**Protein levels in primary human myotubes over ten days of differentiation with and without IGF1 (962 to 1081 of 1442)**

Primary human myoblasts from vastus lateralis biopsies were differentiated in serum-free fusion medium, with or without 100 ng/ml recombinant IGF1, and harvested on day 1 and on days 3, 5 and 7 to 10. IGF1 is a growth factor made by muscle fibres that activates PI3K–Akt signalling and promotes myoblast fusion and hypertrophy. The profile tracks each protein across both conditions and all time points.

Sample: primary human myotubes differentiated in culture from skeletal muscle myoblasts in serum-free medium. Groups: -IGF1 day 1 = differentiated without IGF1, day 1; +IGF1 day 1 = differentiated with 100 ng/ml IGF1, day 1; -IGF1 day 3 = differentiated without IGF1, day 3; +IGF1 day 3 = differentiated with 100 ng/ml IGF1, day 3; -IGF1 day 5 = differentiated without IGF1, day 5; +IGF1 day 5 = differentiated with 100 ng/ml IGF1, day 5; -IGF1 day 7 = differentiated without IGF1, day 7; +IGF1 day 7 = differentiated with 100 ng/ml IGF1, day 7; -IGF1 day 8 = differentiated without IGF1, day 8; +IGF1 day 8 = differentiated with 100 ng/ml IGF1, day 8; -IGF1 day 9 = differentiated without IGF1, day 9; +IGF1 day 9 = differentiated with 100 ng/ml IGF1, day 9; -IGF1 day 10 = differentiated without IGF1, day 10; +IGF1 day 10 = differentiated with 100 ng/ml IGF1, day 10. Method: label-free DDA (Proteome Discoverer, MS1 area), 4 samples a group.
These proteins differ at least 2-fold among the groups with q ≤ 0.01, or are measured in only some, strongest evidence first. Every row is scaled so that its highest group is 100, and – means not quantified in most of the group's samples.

| Gene | Description | -IGF1 day 1 | +IGF1 day 1 | -IGF1 day 3 | +IGF1 day 3 | -IGF1 day 5 | +IGF1 day 5 | -IGF1 day 7 | +IGF1 day 7 | -IGF1 day 8 | +IGF1 day 8 | -IGF1 day 9 | +IGF1 day 9 | -IGF1 day 10 | +IGF1 day 10 |
| --- | --- | --- | --- | --- | --- | --- | --- | --- | --- | --- | --- | --- | --- | --- | --- |
| PSMB6 | Proteasome subunit beta type-6 | 52 | 51 | 47 | 58 | 57 | 80 | 68 | 89 | 69 | 100 | 63 | 93 | 63 | 93 |
| AKR1C3 | Aldo-keto reductase family 1 member C3 | 41 | 53 | 53 | 65 | 57 | 75 | 49 | 84 | 48 | 84 | 54 | 100 | 53 | 99 |
| PSPH | Phosphoserine phosphatase | 46 | 41 | 45 | 55 | 69 | 68 | 72 | 68 | 81 | 82 | 92 | 79 | 100 | 91 |
| PPIL4 | Peptidyl-prolyl cis-trans isomerase-like 4 | 100 | 91 | 98 | 68 | 83 | 59 | 75 | 46 | 90 | 58 | 86 | 62 | 93 | 54 |
| SCAF11 | Protein SCAF11 | 84 | 80 | 100 | 99 | 96 | 76 | 89 | 62 | 94 | 57 | 77 | 37 | 78 | 55 |
| ACAP2 | Arf-GAP with coiled-coil, ANK repeat and PH domain-containing protein 2 | 100 | 85 | 90 | 75 | 75 | 52 | 40 | 47 | 40 | 37 | 64 | 40 | 63 | 56 |
| UNC119B | Protein unc-119 homolog B | 89 | 100 | 77 | 74 | 57 | 53 | 47 | 25 | 43 | 43 | 49 | 45 | 49 | 32 |
| LYRM7 | Complex III assembly factor LYRM7 | 42 | 46 | 70 | 70 | 70 | 99 | 77 | 95 | 65 | 100 | 71 | 100 | 66 | 97 |
| SLC25A13 | Electrogenic aspartate/glutamate antiporter SLC25A13, mitochondrial | 100 | 88 | 97 | 74 | 70 | 47 | 74 | 42 | 56 | 38 | 81 | 54 | 72 | 44 |
| S100A13 | Protein S100-A13 | 55 | 49 | 56 | 47 | 56 | 61 | 78 | 81 | 77 | 88 | 72 | 100 | 68 | 94 |
| POLDIP3 | Polymerase delta-interacting protein 3 | 100 | 92 | 84 | 82 | 71 | 68 | 68 | 50 | 49 | 48 | 51 | 52 | 58 | 46 |
| TUBGCP3 | Gamma-tubulin complex component 3 | 100 | 98 | 94 | 68 | 80 | 55 | 69 | 41 | 64 | 47 | 59 | 47 | 73 | 53 |
| RFC2 | Replication factor C subunit 2 | 100 | 84 | 83 | 73 | 80 | 61 | 59 | 49 | 59 | 43 | 57 | 49 | 56 | 46 |
| GOLIM4 | Golgi integral membrane protein 4 | 75 | 100 | 49 | 69 | 49 | 70 | 37 | 57 | 47 | 48 | 47 | 57 | 63 | 54 |
| EFHD2 | EF-hand domain-containing protein D2 | 55 | 71 | 69 | 100 | 73 | 70 | 73 | 62 | 61 | 58 | 57 | 52 | 47 | 53 |
| SMC2 | Structural maintenance of chromosomes protein 2 | 97 | 100 | 72 | 68 | 56 | 51 | 51 | 51 | 48 | 49 | 52 | 52 | 50 | 51 |
| STK38L | Serine/threonine-protein kinase 38-like | 34 | 37 | 45 | 20 | 35 | 66 | 50 | 50 | 60 | 59 | 62 | 86 | 72 | 100 |
| PSMD9 | 26S proteasome non-ATPase regulatory subunit 9 | 45 | 53 | 43 | 48 | 45 | 83 | 66 | 80 | 65 | 94 | 69 | 100 | 55 | 89 |
| CFDP1 | Craniofacial development protein 1 | 100 | 81 | 87 | 64 | 70 | 51 | 59 | 48 | 67 | 49 | 53 | 42 | 69 | 47 |
| CAVIN2 | Caveolae-associated protein 2 | 93 | 83 | 100 | 63 | 86 | 54 | 75 | 46 | 87 | 47 | 73 | 46 | 80 | 49 |
| CPNE2 | Copine-2 | 42 | 45 | 37 | 46 | 46 | 55 | 47 | 76 | 59 | 100 | 58 | 93 | 54 | 86 |
| OS9 | Protein OS-9 | 32 | 27 | 24 | 44 | 40 | 56 | 44 | 71 | 40 | 100 | 37 | 98 | 35 | 93 |
| SLC12A7 | Solute carrier family 12 member 7 | 41 | 67 | 72 | 100 | 74 | 71 | 62 | 68 | 51 | 66 | 43 | 65 | 40 | 57 |
| PSAP | Prosaposin | 48 | 42 | 58 | 47 | 60 | 69 | 52 | 70 | 46 | 87 | 64 | 100 | 68 | 97 |
| PADI2 | Protein-arginine deiminase type-2 | 87 | 77 | 66 | 75 | 46 | 74 | 35 | 92 | 40 | 86 | 49 | 99 | 46 | 100 |
| EXOSC9 | Exosome complex component RRP45 | 100 | 100 | 76 | 58 | 61 | 42 | 73 | 46 | 81 | 55 | 59 | 64 | 81 | 35 |
| GGA2 | ADP-ribosylation factor-binding protein GGA2 | 40 | 36 | 28 | 46 | 66 | 100 | 85 | 83 | 65 | 92 | 74 | 75 | 72 | 91 |
| STRN3 | Striatin-3 | 42 | 39 | 58 | 62 | 73 | 71 | 67 | 83 | 91 | 100 | 71 | 92 | 71 | 85 |
| COL18A1 | Collagen alpha-1(XVIII) chain | 59 | 41 | 86 | 78 | 79 | 60 | 63 | 52 | 71 | 53 | 72 | 52 | 100 | 50 |
| HINT1 | Adenosine 5'-monophosphoramidase HINT1 | 41 | 44 | 33 | 37 | 34 | 55 | 47 | 62 | 49 | 100 | 42 | 80 | 40 | 64 |
| HNMT | Histamine N-methyltransferase | 50 | 46 | 70 | 46 | 74 | 32 | 87 | 93 | 66 | 69 | 97 | 43 | 100 | 63 |
| DPH5 | Diphthine methyl ester synthase | 51 | 55 | 48 | 73 | 55 | 79 | 86 | 100 | 91 | 93 | 81 | 92 | 83 | 91 |
| SAMD4B | Protein Smaug homolog 2 | 88 | 88 | 94 | 100 | 90 | 86 | 76 | 69 | 55 | 50 | 63 | 55 | 58 | 45 |
| AJUBA | LIM domain-containing protein ajuba | 34 | 43 | 71 | 87 | 74 | 33 | 100 | 33 | 73 | 27 | 38 | 32 | 48 | 22 |
| CBX5 | Chromobox protein homolog 5 | 100 | 98 | 84 | 65 | 72 | 53 | 61 | 50 | 55 | 42 | 54 | 43 | 46 | 42 |
| CAPG | Macrophage-capping protein | 100 | 95 | 100 | 77 | 81 | 64 | 70 | 54 | 59 | 47 | 60 | 49 | 61 | 47 |
| SPG7 | Mitochondrial inner membrane m-AAA protease component paraplegin | 52 | 47 | 56 | 69 | 67 | 81 | 85 | 91 | 90 | 92 | 70 | 100 | 76 | 86 |
| FBN1 | Fibrillin-1 | 66 | 52 | 49 | 38 | 42 | 34 | 34 | 32 | 38 | 42 | 61 | 53 | 70 | 100 |
| CLCC1 | Chloride channel CLIC-like protein 1 | 100 | 99 | 91 | 53 | 73 | 53 | 63 | 52 | 58 | 45 | 69 | 41 | 93 | 52 |
| FTO | Alpha-ketoglutarate-dependent dioxygenase FTO | 89 | 100 | 68 | 87 | 64 | 76 | 60 | 68 | 51 | 61 | 49 | 63 | 51 | 56 |
| TMOD3 | Tropomodulin-3 | 100 | 80 | 82 | 73 | 69 | 52 | 59 | 56 | 60 | 49 | 59 | 49 | 67 | 55 |
| GET4 | Golgi to ER traffic protein 4 homolog | 54 | 51 | 37 | 51 | 57 | 65 | 88 | 86 | 100 | 97 | 78 | 80 | 69 | 88 |
| WDR12 | Ribosome biogenesis protein WDR12 | 44 | 48 | 52 | 82 | 78 | 79 | 86 | 84 | 100 | 97 | 91 | 79 | 74 | 85 |
| MYL9 | Myosin regulatory light polypeptide 9 | 74 | 91 | 57 | 80 | 55 | 100 | 57 | 93 | 61 | 97 | 48 | 95 | 51 | 92 |
| NUDT3 | Diphosphoinositol polyphosphate phosphohydrolase 1 | 19 | 31 | 17 | 16 | 21 | 53 | 83 | 59 | 100 | 79 | 32 | 39 | 37 | 39 |
| STAT2 | Signal transducer and activator of transcription 2 | 100 | 89 | 91 | 75 | 74 | 69 | 45 | 55 | 50 | 49 | 69 | 61 | 84 | 57 |
| SNF8 | Vacuolar-sorting protein SNF8 | 41 | 61 | 46 | 71 | 59 | 58 | 74 | 89 | 72 | 100 | 59 | 94 | 65 | 95 |
| RABGAP1L | Rab GTPase-activating protein 1-like | 100 | 92 | 98 | 73 | 69 | 56 | 64 | 46 | 53 | 46 | 63 | 47 | 67 | 44 |
| ARPP19 | cAMP-regulated phosphoprotein 19 | 43 | 42 | 32 | 33 | 29 | 74 | 33 | 63 | 34 | 100 | 32 | 91 | 32 | 45 |
| LTV1 | Protein LTV1 homolog | 48 | 84 | 53 | 100 | 63 | 65 | 61 | 52 | 58 | 51 | 61 | 49 | 61 | 49 |
| AAAS | Aladin | 100 | 93 | 84 | 61 | 70 | 54 | 61 | 41 | 58 | 45 | 63 | 51 | 60 | 52 |
| FN1 | Fibronectin | 72 | 55 | 86 | 49 | 65 | 51 | 56 | 52 | 67 | 62 | 82 | 73 | 100 | 84 |
| SNX18 | Sorting nexin-18 | 92 | 92 | 100 | 65 | 87 | 56 | 68 | 42 | 55 | 44 | 68 | 45 | 88 | 85 |
| HLA-B | HLA class I histocompatibility antigen, B alpha chain | 100 | 89 | 85 | 72 | 81 | 77 | 50 | 34 | 48 | 25 | 40 | 86 | 53 | 74 |
| SEPTIN5 | Septin-5 | 45 | 48 | 55 | 67 | 65 | 87 | 69 | 81 | 72 | 95 | 71 | 100 | 79 | 99 |
| POLR2A | DNA-directed RNA polymerase II subunit RPB1 | 84 | 78 | 100 | 75 | 86 | 69 | 66 | 52 | 45 | 44 | 76 | 50 | 64 | 37 |
| SPNS1 | Protein spinster homolog 1 | 33 | 35 | 58 | 56 | 67 | 68 | 71 | 86 | 70 | 83 | 87 | 93 | 81 | 100 |
| PKP1 | Plakophilin-1 | 47 | 69 | 49 | 82 | 65 | 87 | 75 | 92 | 81 | 87 | 79 | 100 | 66 | 85 |
| PALS2 | Protein PALS2 | 65 | 62 | 85 | 72 | 78 | 63 | 79 | 59 | 100 | 58 | 84 | 48 | 92 | 50 |
| ITGA5 | Integrin alpha-5 | 100 | 81 | 72 | 59 | 56 | 52 | 56 | 46 | 66 | 57 | 61 | 58 | 65 | 55 |
| LMCD1 | LIM and cysteine-rich domains protein 1 | 56 | 64 | 43 | 56 | 50 | 53 | 62 | 82 | 57 | 85 | 68 | 94 | 74 | 100 |
| PRPF38A | Pre-mRNA-splicing factor 38A | 100 | 89 | 92 | 68 | 74 | 38 | 77 | 37 | 58 | 42 | 77 | 43 | 71 | 47 |
| ELP3 | Elongator complex protein 3 | 90 | 100 | 76 | 82 | 72 | 75 | 57 | 45 | 50 | 42 | 56 | 52 | 53 | 49 |
| NHERF1 | Na(+)/H(+) exchange regulatory cofactor NHE-RF1 | 92 | 100 | 57 | 74 | 47 | 68 | 56 | 61 | 45 | 62 | 44 | 68 | 39 | 63 |
| ABCB6 | ATP-binding cassette sub-family B member 6 | 30 | 45 | 33 | 63 | 64 | 73 | 62 | 76 | 62 | 83 | 50 | 87 | 40 | 100 |
| LARP4 | La-related protein 4 | 32 | 55 | 43 | 94 | 50 | 100 | 66 | 92 | 53 | 60 | 51 | 68 | 43 | 53 |
| NUDCD2 | NudC domain-containing protein 2 | 29 | 36 | 46 | 36 | 40 | 62 | 59 | 69 | 57 | 100 | 78 | 82 | 73 | 94 |
| AARSD1 | Alanyl-tRNA editing protein Aarsd1 | 61 | 69 | 52 | 61 | 64 | 88 | 45 | 78 | 49 | 80 | 70 | 100 | 55 | 66 |
| SMAP2 | Stromal membrane-associated protein 2 | 100 | 86 | 69 | 61 | 62 | 44 | 58 | 54 | 48 | 34 | 66 | 48 | 45 | 43 |
| ZEB1 | Zinc finger E-box-binding homeobox 1 | 42 | 53 | 47 | 62 | 53 | 86 | 87 | 87 | 97 | 100 | 69 | 89 | 63 | 83 |
| LIMD1 | LIM domain-containing protein 1 | 39 | 91 | 30 | 96 | 34 | 30 | 87 | 91 | 91 | 75 | 100 | 94 | 83 | 100 |
| RBM34 | RNA-binding protein 34 | 52 | 56 | 55 | 71 | 67 | 26 | 78 | 30 | 70 | 36 | 100 | 50 | 75 | 34 |
| RAB24 | Ras-related protein Rab-24 | 36 | 22 | 19 | 35 | 35 | 41 | 21 | 91 | 64 | 91 | 52 | 100 | 26 | 76 |
| BRD3 | Bromodomain-containing protein 3 | 92 | 82 | 100 | 75 | 83 | 52 | 81 | 55 | 79 | 58 | 69 | 52 | 86 | 38 |
| DDX39A | ATP-dependent RNA helicase DDX39A | 98 | 100 | 94 | 96 | 87 | 83 | 65 | 64 | 68 | 61 | 50 | 56 | 51 | 51 |
| DNAH8 | Dynein axonemal heavy chain 8 | 76 | 62 | 100 | 65 | 72 | 38 | 64 | 38 | 77 | 49 | 65 | 43 | 92 | 45 |
| NUCB2 | Nucleobindin-2 | 62 | 64 | 50 | 74 | 66 | 93 | 76 | 98 | 80 | 100 | 69 | 96 | 63 | 87 |
| VPS4B | Vacuolar protein sorting-associated protein 4B | 97 | 89 | 100 | 84 | 68 | 55 | 59 | 55 | 53 | 47 | 63 | 50 | 64 | 49 |
| NDUFS8 | NADH dehydrogenase [ubiquinone] iron-sulfur protein 8, mitochondrial | 74 | 56 | 90 | 53 | 76 | 100 | 43 | 84 | 58 | 91 | 43 | 86 | 40 | 66 |
| ENDOG | Endonuclease G, mitochondrial | 59 | 69 | 59 | 43 | 63 | 82 | 64 | 90 | 53 | 95 | 56 | 100 | 36 | 100 |
| LRRC57 | Leucine-rich repeat-containing protein 57 | 100 | 95 | 94 | 69 | 64 | 42 | 76 | 54 | 65 | 52 | 88 | 55 | 78 | 59 |
| AKR1C2 | Aldo-keto reductase family 1 member C2 | 26 | 33 | 34 | 39 | 33 | 54 | 39 | 86 | 35 | 82 | 39 | 100 | 38 | 91 |
| MINPP1 | Multiple inositol polyphosphate phosphatase 1 | 100 | 80 | 63 | 62 | 37 | 53 | 31 | 48 | 29 | 46 | 37 | 39 | 40 | 63 |
| CAMK1 | Calcium/calmodulin-dependent protein kinase type 1 | 93 | 100 | 74 | 56 | 47 | 45 | 46 | 41 | 52 | 36 | 72 | 44 | 62 | 48 |
| AK2 | Adenylate kinase 2, mitochondrial | 50 | 51 | 58 | 67 | 69 | 100 | 79 | 92 | 84 | 95 | 72 | 100 | 65 | 88 |
| PTRHD1 | Putative peptidyl-tRNA hydrolase PTRHD1 | 57 | 69 | 47 | 76 | 31 | 81 | 62 | 96 | 63 | 96 | 51 | 100 | 44 | 97 |
| ELOVL1 | Very long chain fatty acid elongase 1 | 100 | 93 | 70 | 76 | 62 | 59 | 57 | 61 | 53 | 50 | 57 | 47 | 61 | 49 |
| ATP5PD | ATP synthase peripheral stalk subunit d, mitochondrial | 44 | 43 | 47 | 51 | 43 | 73 | 60 | 83 | 71 | 100 | 66 | 95 | 44 | 90 |
| HMGCL | Hydroxymethylglutaryl-CoA lyase, mitochondrial | 75 | 70 | 100 | 57 | 68 | 47 | 57 | 48 | 56 | 49 | 71 | 50 | 66 | 54 |
| BPGM | Bisphosphoglycerate mutase | 75 | 63 | 86 | 57 | 79 | 43 | 87 | 51 | 87 | 58 | 98 | 55 | 100 | 60 |
| FUNDC2 | FUN14 domain-containing protein 2 | 63 | 47 | 45 | 66 | 70 | 80 | 81 | 88 | 84 | 100 | 83 | 91 | 72 | 90 |
| IARS1 | Isoleucine--tRNA ligase, cytoplasmic | 92 | 84 | 94 | 85 | 95 | 54 | 50 | 55 | 85 | 59 | 53 | 58 | 100 | 61 |
| TSPAN6 | Tetraspanin-6 | 79 | 83 | 77 | 67 | 81 | 58 | 60 | 58 | 77 | 37 | 79 | 48 | 100 | 46 |
| CLN5 | Bis(monoacylglycero)phosphate synthase CLN5 | 100 | 82 | 88 | 72 | 73 | 54 | 48 | 57 | 42 | 54 | 53 | 59 | 58 | 66 |
| USP4 | Ubiquitin carboxyl-terminal hydrolase 4 | 94 | 100 | 55 | 94 | 51 | 82 | 74 | 41 | 38 | 62 | 48 | 55 | 35 | 70 |
| MRPL58 | Large ribosomal subunit protein mL62 | 45 | 38 | 51 | 53 | 100 | 58 | 82 | 64 | 72 | 55 | 77 | 59 | 70 | 59 |
| PSAT1 | Phosphoserine aminotransferase | 33 | 36 | 29 | 31 | 34 | 41 | 34 | 38 | 37 | 54 | 91 | 75 | 59 | 100 |
| PPP4R1 | Serine/threonine-protein phosphatase 4 regulatory subunit 1 | 44 | 44 | 90 | 34 | 44 | 28 | 38 | 30 | 100 | 36 | 43 | 42 | 98 | 34 |
| CD151 | CD151 antigen | 91 | 100 | 66 | 89 | 62 | 68 | 65 | 59 | 62 | 55 | 56 | 55 | 61 | 49 |
| DCAKD | Dephospho-CoA kinase domain-containing protein | 41 | 43 | 36 | 41 | 41 | 100 | 37 | 96 | 42 | 83 | 43 | 85 | 46 | 31 |
| MAMDC2 | MAM domain-containing protein 2 | 31 | 36 | 36 | 90 | 82 | 68 | 99 | 83 | 100 | 85 | 92 | 78 | 75 | 68 |
| GSDMD | Gasdermin-D | 91 | 100 | 96 | 71 | 74 | 59 | 45 | 32 | 75 | 31 | 74 | 33 | 56 | 44 |
| RPL37A | Large ribosomal subunit protein eL43 | 66 | 80 | 58 | 100 | 71 | 94 | 66 | 82 | 60 | 76 | 49 | 70 | 54 | 69 |
| SHMT1 | Serine hydroxymethyltransferase, cytosolic | 100 | 94 | 70 | 50 | 47 | 31 | 34 | 27 | 37 | 25 | 43 | 33 | 32 | 28 |
| CD55 | Complement decay-accelerating factor | 100 | 77 | 90 | 71 | 87 | 64 | 78 | 63 | 74 | 31 | 85 | 46 | 87 | 54 |
| SDF2L1 | Stromal cell-derived factor 2-like protein 1 | 18 | 23 | 19 | 43 | 42 | 100 | 53 | 43 | 53 | 56 | 38 | 67 | 36 | 29 |
| ATP6AP1 | V-type proton ATPase subunit S1 | 57 | 60 | 49 | 80 | 64 | 95 | 82 | 96 | 83 | 100 | 89 | 94 | 87 | 89 |
| RNMT | mRNA cap guanine-N(7) methyltransferase | 92 | 81 | 100 | 68 | 92 | 59 | 72 | 50 | 74 | 55 | 76 | 59 | 76 | 55 |
| GLYR1 | Cytokine-like nuclear factor N-PAC | 96 | 88 | 100 | 59 | 40 | 49 | 39 | 59 | 50 | 56 | 21 | 58 | 37 | 12 |
| EMD | Emerin | 56 | 49 | 80 | 50 | 47 | 34 | 52 | 31 | 100 | 49 | 49 | 41 | 91 | 45 |
| COL14A1 | Collagen alpha-1(XIV) chain | 42 | 59 | 87 | 100 | 90 | 93 | 65 | 65 | 69 | 82 | 71 | 94 | 80 | 97 |
| DUSP3 | Dual specificity protein phosphatase 3 | 50 | 59 | 47 | 67 | 60 | 83 | 66 | 100 | 60 | 86 | 65 | 89 | 57 | 79 |
| STUB1 | E3 ubiquitin-protein ligase CHIP | 51 | 45 | 31 | 56 | 63 | 73 | 63 | 79 | 56 | 80 | 63 | 90 | 49 | 100 |
| LLGL1 | Lethal(2) giant larvae protein homolog 1 | 73 | 87 | 85 | 73 | 73 | 54 | 81 | 53 | 77 | 42 | 79 | 49 | 100 | 47 |
| LRCH3 | DISP complex protein LRCH3 | 46 | 57 | 59 | 62 | 89 | 97 | 77 | 100 | 90 | 90 | 80 | 96 | 71 | 82 |
| SUGP2 | SURP and G-patch domain-containing protein 2 | 50 | 49 | 55 | 71 | 58 | 99 | 65 | 100 | 59 | 86 | 67 | 88 | 55 | 70 |
| DHX8 | ATP-dependent RNA helicase DHX8 | 97 | 87 | 100 | 92 | 100 | 82 | 11 | 97 | 77 | 83 | 16 | 34 | 18 | 92 |
| PGM5 | Phosphoglucomutase-like protein 5 | 43 | 40 | 50 | 50 | 62 | 59 | 86 | 70 | 100 | 84 | 82 | 81 | 86 | 89 |
| AGPAT4 | 1-acyl-sn-glycerol-3-phosphate acyltransferase delta | 70 | 64 | 45 | 65 | 56 | 82 | 47 | 85 | 63 | 89 | 55 | 100 | 46 | 95 |
| ACOT2 | Acyl-coenzyme A thioesterase 2, mitochondrial | 12 | 16 | 20 | 27 | 25 | 41 | 30 | 100 | 40 | 56 | 30 | 47 | 26 | 50 |